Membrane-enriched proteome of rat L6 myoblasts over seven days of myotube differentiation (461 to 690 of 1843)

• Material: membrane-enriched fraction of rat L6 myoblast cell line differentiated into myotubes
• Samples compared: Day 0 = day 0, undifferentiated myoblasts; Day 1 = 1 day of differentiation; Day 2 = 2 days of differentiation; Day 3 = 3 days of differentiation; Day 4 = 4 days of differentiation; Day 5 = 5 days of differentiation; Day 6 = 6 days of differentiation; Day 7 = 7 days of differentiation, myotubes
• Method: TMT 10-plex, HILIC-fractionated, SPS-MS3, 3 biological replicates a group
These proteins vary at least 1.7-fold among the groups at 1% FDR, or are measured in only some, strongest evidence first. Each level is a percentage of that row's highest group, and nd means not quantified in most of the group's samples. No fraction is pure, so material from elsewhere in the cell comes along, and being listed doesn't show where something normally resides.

gene name,description,Day 0,Day 1,Day 2,Day 3,Day 4,Day 5,Day 6,Day 7
Steap3,"Isoform of Q5RKL5, Metalloreductase STEAP3",42,60,80,92,100,96,93,80
Wars1,"Tryptophan--tRNA ligase, cytoplasmic",40,44,73,61,77,90,100,88
Mbtps1,Membrane-bound transcription factor site-1 protease,100,69,47,47,45,46,41,41
Plxnb1,Protein Plxnb1,100,80,52,50,44,46,42,42
Atf6,Cyclic AMP-dependent transcription factor ATF-6 alpha,88,100,57,55,50,53,43,42
Dpy19l1,Protein C-mannosyl-transferase DPY19L1,100,88,80,59,52,53,43,41
Hsd17b12,Very-long-chain 3-oxoacyl-CoA reductase,100,87,54,50,47,49,43,37
Renbp,N-acylglucosamine 2-epimerase,31,36,54,58,70,89,97,100
Ttyh3,"Isoform of A0A0G2K0W3, Protein tweety homolog",100,64,44,50,38,42,36,37
Ptpra,"Isoform of Q03348, Receptor-type tyrosine-protein phosphatase",100,85,54,53,45,49,43,45
Hspb2,Heat shock protein beta-2,16,28,29,38,50,75,100,94
Slc44a1,"Isoform of Q8VII6, CDW92 antigen, isoform CRA_b",100,68,49,43,39,40,34,34
Yipf3,Protein YIPF3,100,96,62,59,54,54,48,45
Pkp1,Plakophilin 1 (Predicted),100,64,39,41,34,38,37,33
Gng2,Guanine nucleotide-binding protein subunit gamma,100,68,40,35,31,33,28,38
Skic8,Superkiller complex protein 8,42,51,86,71,90,87,100,95
Pi4k2b,Phosphatidylinositol 4-kinase type 2-beta,100,76,49,52,43,48,43,45
Gpr176,Probable G-protein coupled receptor 176,94,100,63,62,54,49,45,44
Bcl2l13,Protein Bcl2l13,39,49,60,75,85,95,97,100
Rpl27,Large ribosomal subunit protein eL27,47,34,100,34,43,53,45,48
Tspan9,Tetraspanin,96,100,59,52,45,42,44,43
Vrk2,Protein Vrk2,100,78,51,53,48,49,43,44
Gas6,Growth arrest-specific protein 6,100,66,36,38,37,36,35,37
Ccdc8,Coiled-coil domain-containing protein 8,100,97,61,59,49,50,43,46
Sec63,Protein Sec63,100,84,57,54,48,48,44,41
Smim12,Small integral membrane protein 12,38,46,51,71,89,92,98,100
Glod4,Glyoxalase domain-containing protein 4,43,47,58,59,72,84,100,84
Cbr4,"Isoform of Q7TS56, Carbonic reductase 4, isoform CRA_a",38,35,50,55,68,79,93,100
Adh5,Alcohol dehydrogenase class-3,45,48,76,65,80,82,95,100
Ddx21,Nucleolar RNA helicase 2,100,73,57,48,44,46,43,42
Bcat2,"Isoform of O35854, Branched-chain-amino-acid aminotransferase",43,48,72,72,84,85,100,99
Pld2,Phospholipase D2,100,78,52,54,44,47,40,40
Fmnl3,Protein Fmnl3,100,74,49,54,42,44,38,39
Yif1b,"Isoform of Q6PEC3, Protein YIF1B",100,84,56,58,54,56,47,45
Tomm34,Mitochondrial import receptor subunit TOM34,41,51,74,68,81,83,97,100
Actr1b,ARP1 actin-related protein 1 homolog B (Yeast),43,45,57,63,76,80,86,100
Nrp2,Neuropilin-2,100,60,51,45,41,44,41,43
Gstz1,Maleylacetoacetate isomerase,42,47,67,67,78,83,99,100
Slc25a12,"Electrogenic aspartate/glutamate antiporter SLC25A12, mitochondrial",44,51,64,77,88,96,100,99
Strn3,Striatin-3,41,53,87,70,85,86,97,100
Tnfrsf26,Protein Tnfrsf26,100,85,45,54,46,45,39,40
Epb41l2,Protein Epb41l2,100,68,47,52,42,38,32,33
Bmp1,Metalloendopeptidase,41,45,72,68,87,89,100,100
Ctsa,Protective protein for beta-galactosidase,41,55,86,95,100,97,83,72
Antxr1,"Isoform of Q0PMD2, Anthrax toxin receptor 1",100,80,62,72,53,57,46,42
Hnrnpf,Heterogeneous nuclear ribonucleoprotein F,39,50,100,67,73,69,76,75
Pdgfrb,Platelet-derived growth factor receptor beta,100,55,51,59,41,53,43,47
Lonp1,"Lon protease homolog, mitochondrial",44,48,76,65,81,82,100,100
Hint2,"Histidine triad nucleotide binding protein 2 (Predicted), isoform CRA_a",41,40,56,68,78,80,99,100
Park7,"Isoform of O88767, Park7 protein",37,40,48,61,75,78,98,100
Slc38a2,Sodium-coupled neutral amino acid symporter 2,48,40,100,36,49,51,54,55
Fh,"Fumarate hydratase, mitochondrial",51,41,50,58,80,85,100,98
Carkd,"Isoform of D4AAT7, ATP-dependent (S)-NAD(P)H-hydrate dehydratase",45,50,69,68,87,85,99,100
Calhm2,Calcium homeostasis modulator protein 2,100,81,59,55,50,48,47,44
Yes1,Tyrosine-protein kinase Yes,100,87,59,58,52,52,48,47
Stt3a,"Isoform of Q91ZN7, Protein Stt3a",100,93,68,68,56,56,50,45
Psmg4,Protein Psmg4,36,61,84,86,88,78,96,100
Aldoa,Fructose-bisphosphate aldolase A,46,42,66,71,97,96,99,100
Mmp14,Matrix metalloproteinase-14,100,70,53,53,43,47,45,46
Pdha1l1,"Isoform of P26284, Pyruvate dehydrogenase E1 component subunit alpha",41,46,59,74,87,88,100,98
Pcna,Proliferating cell nuclear antigen,100,80,63,54,55,52,51,47
Suclg2,Succinyl-CoA ligase subunit beta,47,44,68,61,79,76,96,100
Lysmd4,Protein Lysmd4,100,83,50,50,41,51,39,39
Shisa2,Protein Shisa2,85,100,59,72,52,55,42,41
Extl3,"Exostoses (Multiple)-like 3, isoform CRA_a",100,73,51,55,43,48,40,41
Igf1r,Insulin-like growth factor 1 receptor,100,89,67,65,51,54,45,47
Abhd17c,Alpha/beta hydrolase domain-containing protein 17C,39,59,75,75,80,79,87,100
Fam21c,"Isoform of Q80X08, Protein Fam21c",40,42,76,61,75,70,84,100
Sypl1,"Isoform of A0A0G2KA82, Protein Sypl1",29,29,100,39,49,53,48,53
Nptxr,"Isoform of O35764, Neuronal pentraxin receptor",100,80,44,94,43,76,40,39
Tpm3,Tropomyosin alpha-3 chain,100,85,47,52,47,53,42,37
Ndst1,Bifunctional heparan sulfate N-deacetylase/N-sulfotransferase 1,100,82,64,50,45,43,41,39
Nagpa,Protein Nagpa,100,79,49,55,43,53,43,41
Dynlt1,"Isoform of Q9Z336, Dynein light chain Tctex-type 1",28,26,100,34,39,39,36,39
LOC100911356,"Isoform of Q9QYU1, Peroxisomal biogenesis factor 19",83,97,92,100,92,82,65,38
Bicd2,Bicaudal D homolog 2 (Drosophila),44,68,91,84,89,81,98,100
Tnfsf18,Protein Tnfsf18,100,67,39,49,50,47,41,42
Tspan5,Tetraspanin-5,100,67,48,54,46,50,43,42
Dpysl3,Dihydropyrimidinase-related protein 3,100,73,76,59,53,43,39,38
Gramd4,Protein Gramd4,42,43,44,62,73,89,100,100
Efnb2,Ephrin B2,100,61,37,50,39,49,37,40
Slc1a3,"Isoform of P24942, Amino acid transporter",38,43,53,62,100,84,91,91
Unc5b,"Isoform of O08722, Netrin receptor UNC5B",100,49,45,52,38,47,43,53
Nom1,Protein Nom1,100,88,58,61,48,50,44,45
Mecp2,Methyl-CpG-binding protein 2,38,41,43,55,67,91,86,100
Vasn,Protein Vasn,100,66,31,44,35,48,47,47
Praf2,Protein Praf2,100,90,62,63,53,55,49,47
Dctn3,Protein Dctn3,36,49,80,82,84,89,97,100
Deptor,Protein Deptor,44,66,100,84,89,87,92,97
Tmem194,Protein Tmem194,100,83,58,57,46,48,43,44
Cyb5r3,NADH-cytochrome b5 reductase 3,43,47,70,65,85,97,100,97
Dnajb14,Protein Dnajb14,90,100,62,70,56,59,51,46
Pcdh19,Protein Pcdh19,100,55,43,50,40,47,36,36
Asf1b,ASF1 anti-silencing function 1 homolog B (S. cerevisiae),100,64,40,39,40,47,37,35
Flnb,Protein Flnb,100,82,71,62,52,50,45,44
Rangap1,Protein Rangap1,100,78,61,54,51,48,49,49
LOC100361913,Protein LOC100361913,26,44,39,78,100,91,89,82
Slc35a5,Protein Slc35a5,100,86,48,44,37,41,34,33
Slc39a1,Protein Slc39a1,100,80,88,55,49,63,42,39
Atic,Bifunctional purine biosynthesis protein ATIC,45,46,63,58,74,80,93,100
Elovl5,Very long chain fatty acid elongase 5,100,79,57,55,46,49,42,40
Sgsh,Protein Sgsh,41,44,61,75,93,95,100,82
Synpo2l,Protein Synpo2l,44,63,81,94,98,97,100,95
Aldh6a1,"Isoform of Q02253, Aldehyde dehydrogenase family 6, subfamily A1, isoform CRA_b",46,49,65,67,79,80,99,100
Man2b1,Alpha-mannosidase,39,51,65,81,98,96,91,100
Cyp4f5,Cytochrome P450 4F5,90,100,71,75,59,55,47,44
Ncapd2,Condensin complex subunit 1,100,69,69,49,51,43,47,46
Sms,Protein Sms,46,46,50,56,70,74,91,100
Agpat4,"Isoform of Q924S1, 1-acyl-sn-glycerol-3-phosphate acyltransferase delta",100,89,61,60,54,54,48,47
Syne3,Protein Syne3,100,78,57,67,52,54,45,45
Cd200,OX-2 membrane glycoprotein,89,100,67,63,59,53,49,47
Cyr61,"Isoform of Q9ES72, Cysteine rich protein 61",100,50,51,57,47,49,42,52
Tmem160,Protein Tmem160,44,45,67,69,82,91,89,100
Eva1b,Fam176b protein,100,59,41,65,33,55,36,41
Arsa,Arylsulfatase A,37,42,54,86,91,94,100,92
Pgm3,"Phosphoglucomutase 3 (Predicted), isoform CRA_a",43,56,63,76,90,90,100,94
Adam19,Protein Adam19,91,100,72,65,55,56,47,45
Cav2,"Isoform of Q2IBC5, Caveolin",100,92,74,68,61,60,54,49
LOC691931,Protein LOC691931,100,83,66,68,52,52,43,43
Pygm,"Isoform of P09812, Alpha-1,4 glucan phosphorylase",27,31,27,31,39,70,93,100
Ethe1,Ethylmalonic encephalopathy 1,49,46,76,75,85,87,100,98
Sptlc1,Serine palmitoyltransferase 1,100,86,57,59,51,55,47,44
Zdhhc6,Palmitoyltransferase,100,88,63,56,46,47,42,40
Ecm1,Extracellular matrix protein 1,45,41,54,74,72,80,88,100
Ext2,Protein Ext2,100,69,50,49,44,47,41,40
Cald1,"Isoform of Q62736, Caldesmon 1, isoform CRA_b",100,89,67,62,54,51,43,38
Mybbp1a,Myb-binding protein 1A,100,88,61,64,52,53,48,50
Gnptab,Protein Gnptab,100,87,57,59,52,57,48,46
Gan,Giant axonal neuropathy (Predicted),41,49,71,76,90,86,100,92
Tmem175,Endosomal/lysosomal proton channel TMEM175,37,37,100,37,42,37,31,28
Tnnt2,"Troponin T, cardiac muscle",26,55,77,80,100,81,78,64
Hsd17b10,"Isoform of O70351, 3-hydroxyacyl-CoA dehydrogenase type-2",43,49,63,68,82,87,100,99
Adgra2,Protein Adgra2,100,76,49,50,44,51,43,46
Sptlc2,Serine palmitoyltransferase 2,100,84,60,58,51,55,48,44
Clcn5,H(+)/Cl(-) exchange transporter 5,95,100,83,83,73,62,52,43
Mtr,"Isoform of Q9Z2Q4, 5-methyltetrahydrofolate-homocysteine methyltransferase, isoform CRA_b",47,54,66,73,73,84,93,100
Abcc3,ATP-binding cassette sub-family C member 3,100,88,59,62,49,52,46,46
Slc25a30,Kidney mitochondrial carrier protein 1,100,91,64,68,57,55,43,42
Ddx54,Protein Ddx54,100,76,59,57,49,54,45,50
Asl,"Isoform of P20673, Argininosuccinate lyase",45,51,64,70,81,87,96,100
Csrp3,"Isoform of P50463, Cysteine and glycine-rich protein 3",21,48,52,77,93,84,100,91
Nfs1,"Isoform of Q99P39, NFS1 nitrogen fixation 1 homolog (S. cerevisiae)",42,46,62,68,82,85,100,98
Mcat,Protein Mcat,36,41,60,59,75,83,100,94
Abcb1,ATP-dependent translocase ABCB1,100,63,40,45,33,37,33,33
Sucla2,Succinyl-CoA ligase subunit beta,50,51,68,74,85,85,97,100
LOC120096209,glyceraldehyde-3-phosphate dehydrogenase (phosphorylating),37,48,43,70,84,99,100,84
Ckap4,Cytoskeleton-associated protein 4 (Predicted),100,75,69,56,55,54,48,46
Snx17,Sorting nexin-17,49,58,95,64,76,73,89,100
Tufm,"Elongation factor Tu, mitochondrial",44,46,66,62,76,79,100,97
Txnrd2,"Thioredoxin reductase 2, mitochondrial",44,35,46,57,70,83,100,98
Duox1,Dual oxidase 1,100,65,51,49,45,46,42,43
Sec61b,Protein Sec61b,100,76,55,54,48,47,41,40
Mdc1,Mediator of DNA damage checkpoint protein 1,100,77,52,54,46,52,46,48
Ckmt2,"Creatine kinase S-type, mitochondrial",32,40,41,57,58,71,100,93
Cmas,"Isoform of P69060, Cytidine monophosphate N-acetylneuraminic acid synthetase",50,58,71,72,80,92,92,100
Slc10a7,Sodium/bile acid cotransporter 7,100,87,66,55,48,48,41,36
Dld,"Dihydrolipoyl dehydrogenase, mitochondrial",40,44,51,62,78,83,100,96
Pcdhgc3,Protein Pcdhgc3,100,76,61,61,52,55,45,47
Arpc5l,"Isoform of A1L108, Actin-related protein 2/3 complex subunit 5",36,42,64,63,82,81,98,100
B3galt6,Protein B3galt6,100,77,58,57,44,49,41,41
Cul7,"Isoform of D3ZEF4, Cullin-7",78,100,82,77,62,56,51,48
RGD1304884,Protein RGD1304884,41,60,65,64,77,81,99,100
Nfkb1,Nuclear factor NF-kappa-B p105 subunit,42,57,100,71,76,73,81,76
Mme,Neprilysin,100,75,49,50,43,49,45,53
Mcee,"Methylmalonyl CoA epimerase (Predicted), isoform CRA_d",36,39,37,54,70,77,100,88
Paf1,RNA polymerase II-associated factor 1 homolog,42,59,93,88,95,91,100,96
Pdpr,Protein Pdpr,44,43,58,70,79,83,100,98
Adcy7,Adenylate cyclase 7,100,78,64,57,50,53,46,46
Srebf1,Sterol regulatory element-binding protein 1,100,75,50,52,45,48,47,43
Idh2,"Isocitrate dehydrogenase [NADP], mitochondrial",51,52,73,72,85,85,100,97
Myo5a,"Isoform of Q9QYF3, Unconventional myosin-Va",100,78,66,55,47,47,43,47
Fam162a,Protein FAM162A,65,64,47,80,96,100,97,91
Slc22a5,"Isoform of O70594, Solute carrier family 22 member 5",46,54,41,63,78,100,99,93
Dpm1,Protein Dpm1,100,77,59,56,49,43,38,44
Zfyve21,"Isoform of D3ZVP7, Zinc finger FYVE domain-containing protein 21",44,54,74,62,75,70,92,100
Mdfic,"MyoD family inhibitor domain containing (Predicted), isoform CRA_a",100,96,73,68,52,52,38,36
Ephb3,Eph receptor B3 (Predicted),100,80,57,56,50,53,51,51
Snta1,Protein Snta1,36,43,50,57,66,75,83,100
Filip1,"Isoform of Q8K4T4, Filamin-A-interacting protein 1",38,57,62,84,99,87,100,93
Rap1b,Ras-related protein Rap-1b,100,90,62,71,59,58,49,52
Fam3a,Fam3a protein,100,85,58,60,48,52,46,43
Mxra8,"Isoform of Q5XI43, Limitrin, isoform CRA_b",100,81,54,66,46,56,47,53
Serpine1,Plasminogen activator inhibitor 1,100,52,47,97,60,85,56,54
Hnrnph1,"Isoform of Q8VHV7, Heterogeneous nuclear ribonucleoprotein H",41,56,100,75,82,75,83,81
Phf6,"Isoform of P27605, Protein Phf6",38,65,100,83,89,81,87,90
Rcc2,Protein Rcc2,42,50,100,76,79,76,79,79
Tsku,"Isoform of Q6QMY6, RCG39455, isoform CRA_a",100,72,53,51,44,52,46,39
Clcc1,Chloride channel CLIC-like protein 1,100,83,56,57,53,54,49,46
Adam10,Disintegrin and metalloproteinase domain-containing protein 10,100,79,56,52,47,48,44,43
Iars2,Protein Iars2,46,41,55,67,75,81,100,95
Ifitm2,Interferon induced transmembrane protein 2,100,70,54,55,46,48,46,43
Hnrnph2,Heterogeneous nuclear ribonucleoprotein H2,36,46,100,69,85,78,93,89
Plp2,Proteolipid protein 2,100,83,58,65,57,58,52,51
Tsta3,Protein Tsta3,42,48,70,67,79,80,93,100
Ephb2,Receptor protein-tyrosine kinase,100,94,66,67,60,57,55,50
Oxsr1,Oxidative-stress responsive 1 (Predicted),48,51,62,68,79,79,96,100
Otulin,LOC64038 protein,42,50,72,66,78,79,95,100
Sspn,Protein Sspn,48,58,66,75,85,86,92,100
Ppapdc1b,Protein Ppapdc1b,100,65,35,32,24,26,18,15
Crls1,Cardiolipin synthase (CMP-forming),100,92,49,59,44,53,45,43
Ctsb,Cathepsin B,38,45,100,76,90,92,87,82
Sbds,Ribosome maturation protein SBDS,44,51,71,70,82,89,96,100
Slc39a11,Zinc transporter ZIP11,100,79,50,52,48,54,44,42
Sfxn2,Protein Sfxn2,100,74,53,56,46,49,43,35
Dnajc25,"Isoform of Q5BJW9, DnaJ homolog subfamily C member 25",97,100,71,69,57,58,52,49
Bckdha,"Isoform of P11960, 2-oxoisovalerate dehydrogenase subunit alpha, mitochondrial",43,50,73,73,88,92,98,100
Eif2b3,Translation initiation factor eIF2B subunit gamma,46,54,87,77,86,83,95,100
Glce,Protein Glce,100,81,66,59,48,54,45,46
Car9,"Carbonic anhydrase 9 (Predicted), isoform CRA_a",100,67,50,56,50,53,40,35
Pcyt1a,Choline-phosphate cytidylyltransferase A,52,46,72,57,77,67,85,100
Ankh,"Isoform of P58366, Progressive ankylosis protein homolog",100,60,43,53,40,53,41,41
Abr,Active breakpoint cluster region-related protein,47,63,83,79,89,87,99,100
Ldha,"Isoform of P04642, L-lactate dehydrogenase",56,47,56,61,80,85,100,98
Surf6,Protein Surf6,100,69,42,48,45,46,39,44
Usp13,Protein Usp13,46,63,81,86,100,97,96,87
Tsfm,"Elongation factor Ts, mitochondrial",46,53,79,72,85,86,100,96
Hint1,Adenosine 5'-monophosphoramidase HINT1,43,47,74,59,80,78,97,100
Ppp1cb,Serine/threonine-protein phosphatase PP1-beta catalytic subunit,45,57,100,81,87,88,98,96
Nat2,"Isoform of P50297, Arylamine N-acetyltransferase 2",40,58,86,81,83,82,98,100
Eef1d,Elongation factor 1-delta,40,43,57,62,80,85,96,100
Slc20a1,Sodium-dependent phosphate transporter 1,100,77,42,51,42,51,43,44
Tbl2,Protein Tbl2,100,96,75,64,61,59,53,48
Lrrc8b,Protein Lrrc8b,100,80,58,52,46,52,42,40
Wdr18,"Isoform of Q499N3, RCG29171, isoform CRA_a",46,53,91,90,91,94,100,96
Dusp3,MAGUK p55 subfamily member 3,41,48,61,66,75,81,93,100
Chd3,Protein Chd3,100,87,67,57,53,52,49,52
Qdpr,Dihydropteridine reductase,45,49,77,59,79,86,100,92
Sparc,SPARC,72,86,100,72,64,63,52,44
Slc25a37,Mitoferrin-1,10,20,19,36,48,65,79,100
Itpr3,"Isoform of Q63269, Inositol 1,4,5-trisphosphate receptor type 3",100,82,74,76,61,58,48,47